Whole-cell proteome of parental, long-term estrogen-deprived and tamoxifen-resistant human MCF7 cells (1 to 373 of 1121)

This compares total protein in three MCF7 breast cancer lines, each kept in its usual culture. Parental cells grew in estradiol-containing medium. LTED cells, which model resistance to aromatase inhibitors, were adapted to estrogen-free medium with charcoal-stripped serum. TAMR cells were adapted to 100 nM 4-hydroxytamoxifen, the active metabolite of tamoxifen.

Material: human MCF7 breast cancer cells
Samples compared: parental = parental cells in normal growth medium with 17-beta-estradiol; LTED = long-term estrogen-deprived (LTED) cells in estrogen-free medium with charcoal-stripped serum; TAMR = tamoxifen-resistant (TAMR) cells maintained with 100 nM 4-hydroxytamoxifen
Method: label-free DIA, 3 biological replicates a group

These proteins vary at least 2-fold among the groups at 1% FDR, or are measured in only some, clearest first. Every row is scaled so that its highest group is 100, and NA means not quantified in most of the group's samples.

gene_name,name,parental,LTED,TAMR
S100A9,Protein S100-A9,100,NA,3
USP8,Ubiquitin carboxyl-terminal hydrolase 8,6,100,5
SPPL2A,Signal peptide peptidase-like 2A,4,100,3
KYNU,Kynureninase,61,100,3
S100A8,Protein S100-A8,100,NA,2
ADIRF,Adipogenesis regulatory factor,71,4,100
LYSMD2,LysM and putative peptidoglycan-binding domain-containing protein 2,9,100,7
PDZK1,Na(+)/H(+) exchange regulatory cofactor NHE-RF3,100,<1,NA
TUBB3,Tubulin beta-3 chain,100,52,5
BASP1,Brain acid soluble protein 1,3,100,9
DCLK1,Serine/threonine-protein kinase DCLK1,14,100,5
LXN,Latexin,6,100,16
MYO5A,Unconventional myosin-Va,7,100,6
SLC27A2,Long-chain fatty acid transport protein 2,8,100,6
ASS1,Argininosuccinate synthase,100,24,4
DMXL2,DmX-like protein 2,11,100,7
S100A4,Protein S100-A4,100,5,NA
EPB41L2,Band 4.1-like protein 2,16,100,8
TGFB2,Transforming growth factor beta-2 proprotein,4,4,100
CLIC3,Chloride intracellular channel protein 3,100,9,5
ARPP19,cAMP-regulated phosphoprotein 19,7,100,5
MYO5C,Unconventional myosin-Vc,12,100,9
FUT8,"Alpha-(1,6)-fucosyltransferase",9,100,13
CA2,Carbonic anhydrase 2,100,9,11
TNS3,Tensin-3,9,42,100
TMOD3,Tropomodulin-3,13,100,14
MARCKS,Myristoylated alanine-rich C-kinase substrate,29,100,9
EEIG2,EEIG family member 2,42,100,8
FLNA,Filamin-A,13,100,43
SLC26A2,Sulfate transporter,100,NA,6
MOCS2,Molybdopterin synthase catalytic subunit,100,12,12
AGR2,Anterior gradient protein 2 homolog,9,100,46
PPM1E,Protein phosphatase 1E,100,43,7
L1CAM,Neural cell adhesion molecule L1,8,74,100
AP4E1,AP-4 complex subunit epsilon-1,15,100,12
CCDC126,Coiled-coil domain-containing protein 126,12,100,7
CRIP2,Cysteine-rich protein 2,69,100,13
LGALS3BP,Galectin-3-binding protein,100,9,58
SCIN,Scinderin,25,9,100
SH3BGRL2,SH3 domain-binding glutamic acid-rich-like protein 2,7,100,62
S100A14,Protein S100-A14,100,38,11
RAPGEFL1,Rap guanine nucleotide exchange factor-like 1,100,NA,5
NDRG2,Protein NDRG2,11,100,20
IFITM3,Interferon-induced transmembrane protein 3,100,9,12
TSPO,Translocator protein,12,69,100
SLC7A5,Large neutral amino acids transporter small subunit 1,100,31,14
PREX1,"Phosphatidylinositol 3,4,5-trisphosphate-dependent Rac exchanger 1 protein",14,100,31
FKBP11,Peptidyl-prolyl cis-trans isomerase FKBP11,100,10,28
KIF1A,Kinesin-like protein KIF1A,8,100,16
SLC7A2,Cationic amino acid transporter 2,100,63,9
HSPB8,Heat shock protein beta-8,100,17,15
GDAP1,Ganglioside-induced differentiation-associated protein 1,13,100,17
ACSL3,Fatty acid CoA ligase Acsl3,16,100,16
DTWD1,tRNA-uridine aminocarboxypropyltransferase 1,3,100,4
EFHD1,EF-hand domain-containing protein D1,54,13,100
HPDL,4-hydroxyphenylpyruvate dioxygenase-like protein,46,14,100
PALS2,Protein PALS2,35,100,16
LMCD1,LIM and cysteine-rich domains protein 1,11,100,16
FARP1,"FERM, ARHGEF and pleckstrin domain-containing protein 1",13,100,47
ESPN,Espin,100,8,49
POF1B,Protein POF1B,100,12,8
ACSL1,Long-chain-fatty-acid--CoA ligase 1,89,18,100
NOS1AP,Carboxyl-terminal PDZ ligand of neuronal nitric oxide synthase protein,100,36,6
CA12,Carbonic anhydrase 12,100,30,13
CLU,Clusterin,9,100,44
EEF1A2,Elongation factor 1-alpha 2,17,100,63
EFEMP1,EGF-containing fibulin-like extracellular matrix protein 1,14,100,95
NCAM2,Neural cell adhesion molecule 2,18,34,100
RCN1,Reticulocalbin-1,71,14,100
SLC3A2,Amino acid transporter heavy chain SLC3A2,100,33,19
TTC39A,Tetratricopeptide repeat protein 39A,100,21,19
ESR1,Estrogen receptor,11,100,34
ITGA2,Integrin alpha-2,100,15,21
ZNF185,Zinc finger protein 185,27,100,14
TFF1,Trefoil factor 1,100,8,NA
CLMN,Calmin,15,100,70
AP4S1,AP-4 complex subunit sigma-1,27,100,18
DHRS2,"Dehydrogenase/reductase SDR family member 2, mitochondrial",47,100,11
CD44,CD44 antigen,39,100,13
BZW2,eIF5-mimic protein 1,43,100,21
RAB27A,Ras-related protein Rab-27A,14,100,19
GBP2,Guanylate-binding protein 2,28,100,13
PYGL,"Glycogen phosphorylase, liver form",28,100,15
TAGLN,Transgelin,6,100,32
TAPBP,Tapasin,50,15,100
AP4B1,AP-4 complex subunit beta-1,20,100,17
LGALS1,Galectin-1,100,64,13
CSRP1,Cysteine and glycine-rich protein 1,39,100,21
FBP1,"Fructose-1,6-bisphosphatase 1",21,60,100
RHOD,Rho-related GTP-binding protein RhoD,100,19,18
PLCD3,"1-phosphatidylinositol 4,5-bisphosphate phosphodiesterase delta-3",100,20,16
TAPT1,Transmembrane anterior posterior transformation protein 1 homolog,17,100,47
FAM107B,Protein FAM107B,18,74,100
CAB39L,Calcium-binding protein 39-like,19,100,95
CA8,Carbonic anhydrase-related protein,97,100,13
CORO1A,Coronin-1A,100,30,16
EML2,Echinoderm microtubule-associated protein-like 2,21,100,17
PLOD2,"Procollagen-lysine,2-oxoglutarate 5-dioxygenase 2",100,22,24
LEO1,RNA polymerase-associated protein LEO1,28,100,22
GDI1,Rab GDP dissociation inhibitor alpha,23,100,50
ABAT,"4-aminobutyrate aminotransferase, mitochondrial",100,31,23
APBB2,Amyloid beta precursor protein binding family B member 2,100,77,17
RIGI,Antiviral innate immune response receptor RIG-I,100,9,13
AR,Androgen receptor,16,100,46
FRG1,Protein FRG1,100,24,98
BCL2,Apoptosis regulator Bcl-2,100,91,13
MYO1B,Unconventional myosin-Ib,14,100,70
SPART,Spartin,100,29,20
EPS8L2,Epidermal growth factor receptor kinase substrate 8-like protein 2,97,100,23
FAM221A,Protein FAM221A,20,100,13
FBP2,"Fructose-1,6-bisphosphatase isozyme 2",22,62,100
LIN7A,Protein lin-7 homolog A,55,100,22
NOP2,28S rRNA (cytosine(4447)-C(5))-methyltransferase,52,24,100
CD9,CD9 antigen,30,21,100
CRABP2,Cellular retinoic acid-binding protein 2,29,100,14
NPM3,Nucleoplasmin-3,100,25,70
KIF5C,Kinesin heavy chain isoform 5C,14,100,43
RIN1,Ras and Rab interactor 1,100,12,NA
SMPDL3B,Acid sphingomyelinase-like phosphodiesterase 3b,100,12,17
LPCAT3,Lysophospholipid acyltransferase 5,19,39,100
GCHFR,GTP cyclohydrolase 1 feedback regulatory protein,38,100,14
ARHGDIB,Rho GDP-dissociation inhibitor 2,8,NA,100
TTC9,Tetratricopeptide repeat protein 9A,21,86,100
AHNAK,Neuroblast differentiation-associated protein AHNAK,100,72,20
INPP1,Inositol polyphosphate 1-phosphatase,83,100,17
PDP1,"[Pyruvate dehydrogenase [acetyl-transferring]]-phosphatase 1, mitochondrial",22,100,52
ATP2A3,Sarcoplasmic/endoplasmic reticulum calcium ATPase 3,19,100,70
ST3GAL1,"CMP-N-acetylneuraminate-beta-galactosamide-alpha-2,3-sialyltransferase 1",8,100,32
CELSR2,Cadherin EGF LAG seven-pass G-type receptor 2,100,16,18
SDSL,Serine dehydratase-like,57,100,15
KIAA1217,Sickle tail protein homolog,58,19,100
SEPTIN10,Septin-10,41,100,21
BAG3,BAG family molecular chaperone regulator 3,100,54,22
PHB1,Prohibitin 1,52,28,100
NEDD4,E3 ubiquitin-protein ligase NEDD4,33,100,26
UFSP2,Ufm1-specific protease 2,100,27,83
MICALL2,MICAL-like protein 2,65,100,19
ANXA6,Annexin A6,100,31,26
POLR1F,DNA-directed RNA polymerase I subunit RPA43,43,100,24
BAIAP2L1,BAR/IMD domain-containing adapter protein 2-like 1,93,100,19
GLO1,Lactoylglutathione lyase,23,38,100
DPYSL2,Dihydropyrimidinase-related protein 2,26,100,27
SEMA4C,Semaphorin-4C,100,36,22
ADGRG1,Adhesion G-protein coupled receptor G1,100,60,15
ECI2,Enoyl-CoA delta isomerase 2,100,25,34
GOLM1,Golgi membrane protein 1,69,17,100
RAB39B,Ras-related protein Rab-39B,14,100,54
NRIP1,Nuclear receptor-interacting protein 1,100,36,11
TTC7B,Tetratricopeptide repeat protein 7B,NA,100,11
HNMT,Histamine N-methyltransferase,100,NA,17
SRC,Proto-oncogene tyrosine-protein kinase Src,100,25,36
SH3BGRL,Adapter SH3BGRL,34,100,25
DDR1,Epithelial discoidin domain-containing receptor 1,26,29,100
PHB2,Prohibitin-2,50,29,100
TMEM181,Transmembrane protein 181,21,100,28
LGALS3,Galectin-3,41,100,24
TFB2M,"Dimethyladenosine transferase 2, mitochondrial",62,23,100
TPBG,Trophoblast glycoprotein,100,30,31
SLC25A4,ADP/ATP translocase 1,57,21,100
MUC1,Mucin-1,100,24,22
PPT1,Palmitoyl-protein thioesterase 1,24,31,100
LONRF2,LON peptidase N-terminal domain and RING finger protein 2,100,47,22
OAS3,2'-5'-oligoadenylate synthase 3,100,14,25
DCDC2,Doublecortin domain-containing protein 2,35,20,100
SFXN3,Sideroflexin-3,100,18,NA
ARFGEF3,Brefeldin A-inhibited guanine nucleotide-exchange protein 3,19,100,61
IGFBP2,Insulin-like growth factor-binding protein 2,23,100,41
ST8SIA4,"CMP-N-acetylneuraminate-poly-alpha-2,8-sialyltransferase",33,100,23
CRYBG1,Beta/gamma crystallin domain-containing protein 1,26,100,25
TLN2,Talin-2,55,100,27
JPH1,Junctophilin-1,20,100,37
HEBP1,Heme-binding protein 1,28,100,25
GLCCI1,Glucocorticoid-induced transcript 1 protein,15,100,17
ARMC9,LisH domain-containing protein ARMC9,75,100,15
THBS1,Thrombospondin-1,16,100,22
RBMS1,"RNA-binding motif, single-stranded-interacting protein 1",15,40,100
SELENBP1,Methanethiol oxidase,20,100,80
SNX14,Sorting nexin-14,25,100,19
PACSIN1,Protein kinase C and casein kinase substrate in neurons protein 1,22,27,100
HLA-C,"HLA class I histocompatibility antigen, C alpha chain",100,21,59
CENPV,Centromere protein V,20,54,100
CTSH,Pro-cathepsin H,68,27,100
TMEM106B,Transmembrane protein 106B,44,100,21
SCD,Stearoyl-CoA desaturase,26,100,31
ANKMY2,Ankyrin repeat and MYND domain-containing protein 2,17,100,12
ARMT1,Damage-control phosphatase ARMT1,54,100,30
ICAM1,Intercellular adhesion molecule 1,19,100,17
DOP1B,Protein DOP1B,25,100,46
FKBP10,Peptidyl-prolyl cis-trans isomerase FKBP10,22,100,32
MBOAT2,Membrane-bound glycerophospholipid O-acyltransferase 2,20,100,95
SLC16A1,Monocarboxylate transporter 1,100,25,46
SLC25A18,Mitochondrial glutamate carrier 2,40,100,18
PLEKHF1,Pleckstrin homology domain-containing family F member 1,26,73,100
CYP2J2,Cytochrome P450 2J2,17,46,100
NSDHL,"Sterol-4-alpha-carboxylate 3-dehydrogenase, decarboxylating",33,100,87
HSPA2,Heat shock-related 70 kDa protein 2,71,100,25
PXMP4,Peroxisomal membrane protein 4,20,48,100
SIAH2,E3 ubiquitin-protein ligase SIAH2,100,61,20
BCAP31,B-cell receptor-associated protein 31,34,100,87
BCAM,Basal cell adhesion molecule,20,100,43
HMGB3,High mobility group protein B3,23,100,55
FUNDC2,FUN14 domain-containing protein 2,29,100,84
TGFB1,Transforming growth factor beta-1 proprotein,100,29,21
CAMK1D,Calcium/calmodulin-dependent protein kinase type 1D,23,46,100
TPI1,Triosephosphate isomerase,43,33,100
ENO2,Gamma-enolase,25,77,100
FERMT2,Fermitin family homolog 2,49,100,29
PTPRJ,Receptor-type tyrosine-protein phosphatase eta,26,68,100
NIP7,60S ribosome subunit biogenesis protein NIP7 homolog,54,28,100
TUBB2A,Tubulin beta-2A chain,98,100,28
AJUBA,LIM domain-containing protein ajuba,80,100,20
APOBEC3B,DNA dC->dU-editing enzyme APOBEC-3B,20,100,NA
MLKL,Mixed lineage kinase domain-like protein,100,27,57
PRCP,Lysosomal Pro-X carboxypeptidase,45,30,100
YBEY,Endoribonuclease YbeY,33,100,17
ABCC5,ATP-binding cassette sub-family C member 5,26,100,57
PXMP2,Peroxisomal membrane protein 2,27,100,39
CTSD,Cathepsin D,100,48,32
B4GALT1,"Beta-1,4-galactosyltransferase 1",100,29,74
RETSAT,"All-trans-retinol 13,14-reductase",56,100,26
ATP2B1,Plasma membrane calcium-transporting ATPase 1,32,86,100
LIMA1,LIM domain and actin-binding protein 1,28,81,100
HIBADH,"3-hydroxyisobutyrate dehydrogenase, mitochondrial",32,100,33
ERAP1,Endoplasmic reticulum aminopeptidase 1,64,27,100
CKAP4,Cytoskeleton-associated protein 4,49,32,100
PLEKHS1,Pleckstrin homology domain-containing family S member 1,NA,17,100
AP1G2,AP-1 complex subunit gamma-like 2,26,100,23
AKAP1,"A-kinase anchor protein 1, mitochondrial",51,33,100
CDKN2AIP,CDKN2A-interacting protein,84,31,100
HMGN5,High mobility group nucleosome-binding domain-containing protein 5,25,100,36
MPDU1,Mannose-P-dolichol utilization defect 1 protein,100,36,74
CBX6,Chromobox protein homolog 6,31,100,21
CAPN2,Calpain-2 catalytic subunit,100,43,17
NUDT8,Mitochondrial coenzyme A diphosphatase NUDT8,54,29,100
COX7A2L,"Cytochrome c oxidase subunit 7A2-like, mitochondrial",100,31,93
CDV3,Protein CDV3 homolog,100,48,20
ABCG1,ATP-binding cassette sub-family G member 1,24,93,100
QPRT,Nicotinate-nucleotide pyrophosphorylase [carboxylating],100,23,NA
G6PD,Glucose-6-phosphate 1-dehydrogenase,38,100,32
USP5,Ubiquitin carboxyl-terminal hydrolase 5,52,32,100
DIP2A,Disco-interacting protein 2 homolog A,33,100,31
ACACA,Acetyl-CoA carboxylase 1,32,100,36
GEMIN5,Gem-associated protein 5,100,31,71
RAPH1,Ras-associated and pleckstrin homology domains-containing protein 1,30,100,38
SEPSECS,O-phosphoseryl-tRNA(Sec) selenium transferase,33,100,26
FASN,Fatty acid synthase,33,100,40
MAZ,Myc-associated zinc finger protein,49,100,31
ENPP1,Ectonucleotide pyrophosphatase/phosphodiesterase family member 1,29,100,24
NME4,"Nucleoside diphosphate kinase, mitochondrial",14,100,24
PLCB1,"1-phosphatidylinositol 4,5-bisphosphate phosphodiesterase beta-1",100,57,25
SHANK2,SH3 and multiple ankyrin repeat domains protein 2,21,100,40
SNRPB,Small nuclear ribonucleoprotein-associated proteins B and B',62,18,100
RASEF,Ras and EF-hand domain-containing protein,22,100,34
PGM5,Phosphoglucomutase-like protein 5,36,26,100
TFAP2C,Transcription factor AP-2 gamma,100,36,33
FAM241A,Uncharacterized protein FAM241A,29,100,51
SNX13,Sorting nexin-13,37,100,15
CRYL1,Lambda-crystallin homolog,27,56,100
SLC2A1,"Solute carrier family 2, facilitated glucose transporter member 1",100,36,30
PANK3,Pantothenate kinase 3,25,100,35
SNX21,Sorting nexin-21,30,71,100
LSS,Lanosterol synthase,32,100,33
SIL1,Nucleotide exchange factor SIL1,64,33,100
MID1IP1,Mid1-interacting protein 1,27,100,29
EIF2AK2,"Interferon-induced, double-stranded RNA-activated protein kinase",100,25,51
ACSF2,"Medium-chain acyl-CoA ligase ACSF2, mitochondrial",25,100,37
INPP4B,Inositol polyphosphate 4-phosphatase type II,39,100,38
PGM1,Phosphoglucomutase-1,39,100,33
SPIN4,Spindlin-4,48,100,24
GAPDH,Glyceraldehyde-3-phosphate dehydrogenase,50,33,100
PRPS1,Ribose-phosphate pyrophosphokinase 1,25,38,100
UNC119,Protein unc-119 homolog A,100,33,37
LAMB1,Laminin subunit beta-1,77,28,100
ASAP1,"Arf-GAP with SH3 domain, ANK repeat and PH domain-containing protein 1",32,100,68
HMGA1,High mobility group protein HMG-I/HMG-Y,41,25,100
TTC39B,Tetratricopeptide repeat protein 39B,52,100,21
MGST1,Microsomal glutathione S-transferase 1,47,100,28
L3HYPDH,Trans-3-hydroxy-L-proline dehydratase,37,24,100
ITPK1,Inositol-tetrakisphosphate 1-kinase,100,57,37
NAB2,NGFI-A-binding protein 2,100,40,34
MB21D2,Nucleotidyltransferase MB21D2,32,100,53
QSOX2,Sulfhydryl oxidase 2,69,35,100
OXCT1,"Succinyl-CoA:3-ketoacid coenzyme A transferase 1, mitochondrial",34,100,79
IFT25,Intraflagellar transport protein 25 homolog,31,43,100
ATP13A1,Endoplasmic reticulum transmembrane helix translocase,100,31,52
ARMC6,Armadillo repeat-containing protein 6,100,33,96
ETHE1,"Persulfide dioxygenase ETHE1, mitochondrial",86,100,29
CTSC,Dipeptidyl peptidase 1,75,31,100
SYT1,Synaptotagmin-1,36,100,26
LTBR,Tumor necrosis factor receptor superfamily member 3,37,22,100
P4HA2,Prolyl 4-hydroxylase subunit alpha-2,100,33,63
ANXA1,Annexin A1,100,21,35
TMEM161A,Transmembrane protein 161A,97,18,100
FAM210B,"Protein FAM210B, mitochondrial",20,31,100
PLEKHF2,Pleckstrin homology domain-containing family F member 2,32,100,57
IRS1,Insulin receptor substrate 1,100,27,42
ACSS1,"Acetyl-coenzyme A synthetase 2-like, mitochondrial",25,23,100
SIPA1L1,Signal-induced proliferation-associated 1-like protein 1,33,100,43
PRKCD,Protein kinase C delta type,36,100,88
FAM50A,Protein FAM50A,36,100,89
OPLAH,5-oxoprolinase,24,45,100
NRP1,Neuropilin-1,24,55,100
TPD52L1,Tumor protein D53,100,46,30
TPM4,Tropomyosin alpha-4 chain,32,100,71
HEATR5A,HEAT repeat-containing protein 5A,44,100,32
RAB27B,Ras-related protein Rab-27B,29,55,100
TUFT1,Tuftelin,25,66,100
NOM1,Nucleolar MIF4G domain-containing protein 1,100,32,84
FDFT1,Squalene synthase,100,77,34
TMT1A,Thiol S-methyltransferase TMT1A,34,100,35
PLXNA3,Plexin-A3,24,100,30
MMUT,"Methylmalonyl-CoA mutase, mitochondrial",35,67,100
INF2,Inverted formin-2,100,75,34
VAMP8,Vesicle-associated membrane protein 8,83,38,100
NEK3,Serine/threonine-protein kinase Nek3,100,60,20
UBL3,Ubiquitin-like protein 3,100,71,35
GALM,Galactose mutarotase,36,100,77
KITLG,Kit ligand,28,100,44
ACYP1,Acylphosphatase-1,30,100,45
SPTBN2,"Spectrin beta chain, non-erythrocytic 2",100,36,69
PLEKHA7,Pleckstrin homology domain-containing family A member 7,32,100,92
CPNE2,Copine-2,26,62,100
HEATR3,HEAT repeat-containing protein 3,63,35,100
NVL,Nuclear valosin-containing protein-like,60,100,37
HOMER2,Homer protein homolog 2,100,53,30
S100A6,Protein S100-A6,100,36,94
TMT1B,Thiol S-methyltransferase TMT1B,100,40,31
TMLHE,"Trimethyllysine dioxygenase, mitochondrial",28,100,99
PRKCZ,Protein kinase C zeta type,51,100,31
ALAD,Delta-aminolevulinic acid dehydratase,37,54,100
ABHD11,sn-1-specific diacylglycerol lipase ABHD11,94,38,100
TCAF1,TRPM8 channel-associated factor 1,100,39,81
ARHGEF6,Rho guanine nucleotide exchange factor 6,32,100,31
SHROOM3,Protein Shroom3,57,34,100
MECP2,Methyl-CpG-binding protein 2,28,100,81
RNF223,RING finger protein 223,100,NA,27
SRR,Serine racemase,37,100,41
SRGAP1,SLIT-ROBO Rho GTPase-activating protein 1,67,100,15
PYCARD,Apoptosis-associated speck-like protein containing a CARD,100,82,39
NNT,"NAD(P) transhydrogenase, mitochondrial",40,75,100
PTGR1,Prostaglandin reductase 1,100,70,34
TSPAN13,Tetraspanin-13,54,100,31
ARVCF,Splicing regulator ARVCF,44,100,32
FLNB,Filamin-B,100,91,39
TST,Thiosulfate sulfurtransferase,100,74,35
ME2,"NAD-dependent malic enzyme, mitochondrial",100,40,45
NUDT7,Peroxisomal coenzyme A diphosphatase NUDT7,23,100,46
PROSER2,Proline and serine-rich protein 2,27,40,100
LAMB2,Laminin subunit beta-2,35,100,28
NECTIN4,Nectin-4,100,80,29
UTRN,Utrophin,30,100,57
ARSD,Arylsulfatase D,21,100,39
CCND1,G1/S-specific cyclin-D1,100,70,35
TRIM16L,Tripartite motif-containing protein 16-like protein,41,26,100
SORBS3,Vinexin,23,100,18
CAMKK1,Calcium/calmodulin-dependent protein kinase kinase 1,100,20,50
PTGFRN,Prostaglandin F2 receptor negative regulator,36,70,100
WDR1,WD repeat-containing protein 1,41,100,55
SYNJ2,Synaptojanin-2,26,100,93
AKAP9,A-kinase anchor protein 9,41,100,50
PSTPIP2,Proline-serine-threonine phosphatase-interacting protein 2,100,34,91
CIB1,Calcium and integrin-binding protein 1,30,100,36
DUS3L,tRNA-dihydrouridine(47) synthase [NAD(P)(+)]-like,100,36,71
MYOF,Myoferlin,100,68,35
PLGRKT,Plasminogen receptor (KT),33,100,55
GPC4,Glypican-4,29,100,35
STBD1,Starch-binding domain-containing protein 1,33,100,40
RNF2,E3 ubiquitin-protein ligase RING2,76,100,39
PAFAH2,"Platelet-activating factor acetylhydrolase 2, cytoplasmic",31,100,29
KCNAB2,Voltage-gated potassium channel subunit beta-2,27,100,30
ACSS2,"Acetyl-coenzyme A synthetase, cytoplasmic",34,100,38
CETN2,Centrin-2,36,100,68
MIOS,GATOR2 complex protein MIOS,34,100,46

S100A8 and S100A9 are high in parental cells, low in TAMR and not detected in LTED cells. Parental cells also carry the highest levels of PDZK1, carbonic anhydrase 2 and argininosuccinate synthase. LTED cells stand out for USP8, SPPL2A, MYO5A, BASP1 and MARCKS, while TGF-beta 2 and tensin-3 are highest in TAMR cells.